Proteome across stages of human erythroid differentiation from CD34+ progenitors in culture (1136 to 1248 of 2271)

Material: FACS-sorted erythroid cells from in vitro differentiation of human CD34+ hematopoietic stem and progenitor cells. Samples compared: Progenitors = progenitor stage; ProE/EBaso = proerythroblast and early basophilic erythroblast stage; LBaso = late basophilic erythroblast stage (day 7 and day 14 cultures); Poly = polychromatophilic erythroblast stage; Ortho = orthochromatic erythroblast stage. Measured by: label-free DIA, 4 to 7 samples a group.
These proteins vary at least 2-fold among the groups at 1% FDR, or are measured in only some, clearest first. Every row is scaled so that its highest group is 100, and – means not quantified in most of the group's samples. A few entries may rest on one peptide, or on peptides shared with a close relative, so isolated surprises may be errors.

HK2 (Hexokinase-2): Progenitors = 100, ProE/EBaso = 53, LBaso = 30, Poly = 28, Ortho = 25
HDHD5 (Haloacid dehalogenase-like hydrolase domain-containing 5): Progenitors = 100, ProE/EBaso = 45, LBaso = 31, Poly = 35, Ortho = 21
ATP6AP1 (V-type proton ATPase subunit S1): Progenitors = 43, ProE/EBaso = 47, LBaso = 49, Poly = 62, Ortho = 100
BICD2 (Protein bicaudal D homolog 2): Progenitors = 100, ProE/EBaso = 73, LBaso = 63, Poly = 56, Ortho = 39
CHD1 (Chromodomain-helicase-DNA-binding protein 1): Progenitors = 100, ProE/EBaso = 99, LBaso = 85, Poly = 70, Ortho = 43
POLR1E (DNA-directed RNA polymerase I subunit RPA49): Progenitors = 100, ProE/EBaso = 99, LBaso = 87, Poly = 75, Ortho = 44
TLE5 (TLE family member 5): Progenitors = 98, ProE/EBaso = 100, LBaso = 89, Poly = 60, Ortho = 26
DMAC2L (ATP synthase subunit s, mitochondrial): Progenitors = 42, ProE/EBaso = 42, LBaso = 44, Poly = 64, Ortho = 100
CDYL (Chromodomain Y-like protein): Progenitors = 38, ProE/EBaso = 62, LBaso = 68, Poly = 100, Ortho = 88
SSNA1 (Microtubule nucleation factor SSNA1): Progenitors = 48, ProE/EBaso = 59, LBaso = 75, Poly = 92, Ortho = 100
FDX1 (Adrenodoxin, mitochondrial): Progenitors = 100, ProE/EBaso = 92, LBaso = 73, Poly = 54, Ortho = 41
STEAP3 (Metalloreductase STEAP3): Progenitors = 42, ProE/EBaso = 72, LBaso = 82, Poly = 100, Ortho = 100
DDX56 (Probable ATP-dependent RNA helicase DDX56): Progenitors = 96, ProE/EBaso = 100, LBaso = 81, Poly = 51, Ortho = 38
RDH10 (Retinol dehydrogenase 10): Progenitors = 19, ProE/EBaso = 10, LBaso = 10, Poly = 100, Ortho = –
PRDX4 (Peroxiredoxin-4): Progenitors = 100, ProE/EBaso = 76, LBaso = 65, Poly = 54, Ortho = 41
NIP7 (60S ribosome subunit biogenesis protein NIP7 homolog): Progenitors = 100, ProE/EBaso = 95, LBaso = 79, Poly = 58, Ortho = 35
PINX1 (PIN2/TERF1-interacting telomerase inhibitor 1): Progenitors = 100, ProE/EBaso = 93, LBaso = 73, Poly = 54, Ortho = 24
SLC1A5 (Neutral amino acid transporter B(0)): Progenitors = 40, ProE/EBaso = 47, LBaso = 60, Poly = 89, Ortho = 100
REPS1 (RalBP1-associated Eps domain-containing protein 1): Progenitors = 100, ProE/EBaso = 61, LBaso = 60, Poly = 53, Ortho = 38
ZWINT (Outer kinetochore KNL1 complex subunit ZWINT): Progenitors = 47, ProE/EBaso = 66, LBaso = 84, Poly = 100, Ortho = 40
APLP2 (Amyloid beta precursor like protein 2): Progenitors = 76, ProE/EBaso = 100, LBaso = 80, Poly = 49, Ortho = 25
SERINC3 (Serine incorporator 3): Progenitors = 79, ProE/EBaso = 100, LBaso = 93, Poly = 41, Ortho = 32
PUM3 (Pumilio homolog 3): Progenitors = 100, ProE/EBaso = 89, LBaso = 78, Poly = 59, Ortho = 47
KIF15 (Kinesin-like protein KIF15): Progenitors = 45, ProE/EBaso = 53, LBaso = 70, Poly = 98, Ortho = 100
ALDH7A1 (Alpha-aminoadipic semialdehyde dehydrogenase): Progenitors = 100, ProE/EBaso = 19, LBaso = 17, Poly = –, Ortho = –
CR1 (Complement receptor type 1): Progenitors = 100, ProE/EBaso = 13, LBaso = –, Poly = 43, Ortho = 48
CMIP (C-Maf-inducing protein): Progenitors = 100, ProE/EBaso = 59, LBaso = 43, Poly = 51, Ortho = 31
GPR89A/GPR89B (Golgi pH regulator A): Progenitors = 35, ProE/EBaso = 59, LBaso = 84, Poly = 100, Ortho = 10
RCOR1 (REST corepressor 1): Progenitors = 96, ProE/EBaso = 97, LBaso = 100, Poly = 97, Ortho = 44
RAD23B (UV excision repair protein RAD23 homolog B): Progenitors = 49, ProE/EBaso = 55, LBaso = 61, Poly = 78, Ortho = 100
ZNFX1 (NFX1-type zinc finger-containing protein 1): Progenitors = 30, ProE/EBaso = 35, LBaso = 40, Poly = 55, Ortho = 100
HLA-DQB1 (HLA class II histocompatibility antigen, DQ beta 1 chain): Progenitors = 100, ProE/EBaso = 23, LBaso = 23, Poly = 17, Ortho = –
CTH (Cystathionine gamma-lyase): Progenitors = 34, ProE/EBaso = 42, LBaso = 55, Poly = 69, Ortho = 100
ICAM2 (Intercellular adhesion molecule 2): Progenitors = 100, ProE/EBaso = 68, LBaso = 33, Poly = 30, Ortho = 32
MED27 (Mediator of RNA polymerase II transcription subunit 27): Progenitors = 93, ProE/EBaso = 100, LBaso = 98, Poly = 64, Ortho = 31
COX15 (Heme A synthase COX15): Progenitors = 100, ProE/EBaso = 93, LBaso = 89, Poly = 87, Ortho = 36
GDF15 (Growth/differentiation factor 15): Progenitors = –, ProE/EBaso = 9, LBaso = 23, Poly = 31, Ortho = 100
JTB (Protein JTB): Progenitors = 94, ProE/EBaso = 100, LBaso = 78, Poly = 45, Ortho = 34
NAP1L4 (Nucleosome assembly protein 1-like 4): Progenitors = 46, ProE/EBaso = 50, LBaso = 57, Poly = 72, Ortho = 100
TARS1 (Threonine--tRNA ligase 1, cytoplasmic): Progenitors = 45, ProE/EBaso = 44, LBaso = 57, Poly = 74, Ortho = 100
GTF3A (Transcription factor IIIA): Progenitors = 100, ProE/EBaso = 94, LBaso = 76, Poly = 22, Ortho = –
ASF1B (Histone chaperone ASF1B): Progenitors = 42, ProE/EBaso = 54, LBaso = 66, Poly = 84, Ortho = 100
GLB1 (Beta-galactosidase): Progenitors = 100, ProE/EBaso = 81, LBaso = 58, Poly = 49, Ortho = 42
CSDE1 (Cold shock domain-containing protein E1): Progenitors = 100, ProE/EBaso = 92, LBaso = 89, Poly = 61, Ortho = 43
PDIA4 (Protein disulfide-isomerase A4): Progenitors = 100, ProE/EBaso = 58, LBaso = 52, Poly = 48, Ortho = 44
NCOA3 (Nuclear receptor coactivator 3): Progenitors = 100, ProE/EBaso = 100, LBaso = 88, Poly = 58, Ortho = 34
PDCD6IP (Programmed cell death 6-interacting protein): Progenitors = 45, ProE/EBaso = 48, LBaso = 52, Poly = 62, Ortho = 100
CCDC15 (Coiled-coil domain-containing protein 15): Progenitors = 32, ProE/EBaso = 65, LBaso = 83, Poly = 100, Ortho = 66
WDFY1 (WD repeat and FYVE domain-containing protein 1): Progenitors = 44, ProE/EBaso = 56, LBaso = 67, Poly = 78, Ortho = 100
MRTFB (Myocardin-related transcription factor B): Progenitors = 94, ProE/EBaso = 100, LBaso = 93, Poly = 83, Ortho = 41
RIN3 (Ras and Rab interactor 3): Progenitors = 100, ProE/EBaso = 46, LBaso = 37, Poly = 16, Ortho = –
CFL2 (Cofilin-2): Progenitors = 80, ProE/EBaso = 50, LBaso = 7, Poly = 100, Ortho = –
CDC27 (Cell division cycle protein 27 homolog): Progenitors = 47, ProE/EBaso = 65, LBaso = 86, Poly = 100, Ortho = 78
SPC24 (Isoform of Q8NBT2, Kinetochore protein Spc24): Progenitors = 45, ProE/EBaso = 60, LBaso = 74, Poly = 98, Ortho = 100
DDHD2 (Triacylglycerol hydrolase DDHD2): Progenitors = 40, ProE/EBaso = 52, LBaso = 75, Poly = 100, Ortho = 88
IPO4 (Importin-4): Progenitors = 36, ProE/EBaso = 41, LBaso = 58, Poly = 93, Ortho = 100
HGH1 (Protein HGH1 homolog): Progenitors = 100, ProE/EBaso = 89, LBaso = 77, Poly = 51, Ortho = 40
NAPA (Alpha-soluble NSF attachment protein): Progenitors = 46, ProE/EBaso = 55, LBaso = 63, Poly = 77, Ortho = 100
CLU (Clusterin): Progenitors = 58, ProE/EBaso = 22, LBaso = 23, Poly = 43, Ortho = 100
RUNX1 (Runt-related transcription factor 1): Progenitors = 100, ProE/EBaso = 41, LBaso = 34, Poly = 23, Ortho = –
ZEB2 (Zinc finger E-box-binding homeobox 2): Progenitors = 87, ProE/EBaso = 100, LBaso = 99, Poly = 82, Ortho = 22
MAOA (Amine oxidase [flavin-containing] A): Progenitors = 100, ProE/EBaso = 11, LBaso = –, Poly = –, Ortho = –
BAZ1B (Tyrosine-protein kinase BAZ1B): Progenitors = 43, ProE/EBaso = 43, LBaso = 60, Poly = 99, Ortho = 100
MRPS2 (Small ribosomal subunit protein uS2m): Progenitors = 97, ProE/EBaso = 100, LBaso = 88, Poly = 65, Ortho = 45
PEF1 (Peflin): Progenitors = 47, ProE/EBaso = 46, LBaso = 50, Poly = 53, Ortho = 100
VAT1 (Synaptic vesicle membrane protein VAT-1 homolog): Progenitors = 100, ProE/EBaso = 68, LBaso = 56, Poly = 39, Ortho = 35
SLC2A3 (Solute carrier family 2, facilitated glucose transporter member 3): Progenitors = 100, ProE/EBaso = 23, LBaso = 24, Poly = 32, Ortho = 46
AZU1 (Azurocidin): Progenitors = 100, ProE/EBaso = –, LBaso = –, Poly = 11, Ortho = –
TAF1 (Transcription initiation factor TFIID subunit 1): Progenitors = 22, ProE/EBaso = 27, LBaso = 29, Poly = 35, Ortho = 100
NFATC2 (Nuclear factor of activated T-cells, cytoplasmic 2): Progenitors = 72, ProE/EBaso = 100, LBaso = 92, Poly = 64, Ortho = 39
MAP4 (Microtubule-associated protein 4): Progenitors = 100, ProE/EBaso = 85, LBaso = 73, Poly = 58, Ortho = 46
TNIP2 (TNFAIP3-interacting protein 2): Progenitors = 100, ProE/EBaso = 19, LBaso = 11, Poly = –, Ortho = –
CEP135 (Centrosomal protein of 135 kDa): Progenitors = 49, ProE/EBaso = 63, LBaso = 82, Poly = 100, Ortho = 92
CORO1C (Coronin-1C): Progenitors = 48, ProE/EBaso = 56, LBaso = 60, Poly = 67, Ortho = 100
GSK3A (Glycogen synthase kinase-3 alpha): Progenitors = 50, ProE/EBaso = 52, LBaso = 57, Poly = 68, Ortho = 100
PURA (Transcriptional activator protein Pur-alpha): Progenitors = 46, ProE/EBaso = 48, LBaso = 49, Poly = 66, Ortho = 100
SSBP4 (Single-stranded DNA-binding protein 4): Progenitors = 85, ProE/EBaso = 100, LBaso = 100, Poly = 73, Ortho = 39
GRN (Progranulin): Progenitors = 100, ProE/EBaso = 41, LBaso = 34, Poly = 35, Ortho = 35
HDAC7 (Histone deacetylase 7): Progenitors = 100, ProE/EBaso = 85, LBaso = 58, Poly = 32, Ortho = 27
TUBA4A (Tubulin alpha-4A chain): Progenitors = 40, ProE/EBaso = 35, LBaso = 43, Poly = 99, Ortho = 100
ENO1 (Alpha-enolase): Progenitors = 100, ProE/EBaso = 51, LBaso = 34, Poly = 35, Ortho = 42
ESPL1 (Separin): Progenitors = 58, ProE/EBaso = 82, LBaso = 100, Poly = 100, Ortho = 30
MOB2 (MOB kinase activator 2): Progenitors = 39, ProE/EBaso = 33, LBaso = 39, Poly = 61, Ortho = 100
MRPL44 (Large ribosomal subunit protein mL44): Progenitors = 100, ProE/EBaso = 93, LBaso = 82, Poly = 66, Ortho = 48
ACOT1 (Acyl-coenzyme A thioesterase 1): Progenitors = 100, ProE/EBaso = 62, LBaso = 49, Poly = 43, Ortho = 45
FAM193A (Isoform of P78312, Protein FAM193A): Progenitors = 8, ProE/EBaso = 8, LBaso = 12, Poly = 20, Ortho = 100
HK1 (Hexokinase-1): Progenitors = 55, ProE/EBaso = 40, LBaso = 42, Poly = 51, Ortho = 100
CD82 (CD82 antigen): Progenitors = 97, ProE/EBaso = 87, LBaso = 100, Poly = 65, Ortho = 42
ZMAT3 (Zinc finger matrin-type protein 3): Progenitors = 81, ProE/EBaso = 100, LBaso = 70, Poly = 31, Ortho = –
FKBP8 (Peptidyl-prolyl cis-trans isomerase FKBP8): Progenitors = 43, ProE/EBaso = 50, LBaso = 52, Poly = 77, Ortho = 100
SPOUT1 (28S rRNA (uridine-N(3))-methyltransferase): Progenitors = 96, ProE/EBaso = 100, LBaso = 93, Poly = 74, Ortho = 38
FAM83F (Protein FAM83F): Progenitors = 28, ProE/EBaso = 51, LBaso = 49, Poly = 53, Ortho = 100
TNFSF13B (Tumor necrosis factor ligand superfamily member 13B): Progenitors = 40, ProE/EBaso = 45, LBaso = 47, Poly = 55, Ortho = 100
NR2C2 (Nuclear receptor subfamily 2 group C member 2): Progenitors = 48, ProE/EBaso = 47, LBaso = 54, Poly = 83, Ortho = 100
CD84 (SLAM family member 5): Progenitors = 100, ProE/EBaso = 20, LBaso = –, Poly = –, Ortho = –
SFXN3 (Sideroflexin-3): Progenitors = 100, ProE/EBaso = 29, LBaso = 28, Poly = 19, Ortho = 12
CBX5 (Chromobox protein homolog 5): Progenitors = 47, ProE/EBaso = 62, LBaso = 74, Poly = 100, Ortho = 94
PISD (Phosphatidylserine decarboxylase proenzyme, mitochondrial): Progenitors = 25, ProE/EBaso = 35, LBaso = 59, Poly = 100, Ortho = 65
VPS37B (Vacuolar protein sorting-associated protein 37B): Progenitors = 80, ProE/EBaso = 100, LBaso = 87, Poly = 56, Ortho = 40
FAM184B (Protein FAM184B): Progenitors = 38, ProE/EBaso = 60, LBaso = 62, Poly = 80, Ortho = 100
WASF2 (Actin-binding protein WASF2): Progenitors = 100, ProE/EBaso = 50, LBaso = 44, Poly = 35, Ortho = 54
TBC1D14 (TBC1 domain family member 14): Progenitors = 20, ProE/EBaso = 36, LBaso = 68, Poly = 84, Ortho = 100
MYBBP1A (Myb-binding protein 1A): Progenitors = 100, ProE/EBaso = 96, LBaso = 85, Poly = 62, Ortho = 41
SKA2 (Spindle and kinetochore-associated protein 2): Progenitors = 53, ProE/EBaso = 69, LBaso = 87, Poly = 100, Ortho = 35
VAMP3 (Vesicle-associated membrane protein 3): Progenitors = 43, ProE/EBaso = 55, LBaso = 67, Poly = 78, Ortho = 100
ZNF451 (E3 SUMO-protein ligase ZNF451): Progenitors = 46, ProE/EBaso = 63, LBaso = 78, Poly = 90, Ortho = 100
CEP41 (Centrosomal protein of 41 kDa): Progenitors = 91, ProE/EBaso = 100, LBaso = 98, Poly = 78, Ortho = 35
MOCS2 (Molybdopterin synthase sulfur carrier subunit): Progenitors = 92, ProE/EBaso = 100, LBaso = 95, Poly = 68, Ortho = 42
CENPF (Centromere protein F): Progenitors = 33, ProE/EBaso = 44, LBaso = 56, Poly = 100, Ortho = 64
PRKAR1B (cAMP-dependent protein kinase type I-beta regulatory subunit): Progenitors = 33, ProE/EBaso = 31, LBaso = 29, Poly = 22, Ortho = 100
ARID1A (AT-rich interactive domain-containing protein 1A): Progenitors = 100, ProE/EBaso = 85, LBaso = 77, Poly = 71, Ortho = 48
ZNHIT3 (Zinc finger HIT domain-containing protein 3): Progenitors = 75, ProE/EBaso = 100, LBaso = 35, Poly = 15, Ortho = –
ZNF318 (Zinc finger protein 318): Progenitors = 35, ProE/EBaso = 38, LBaso = 38, Poly = 40, Ortho = 100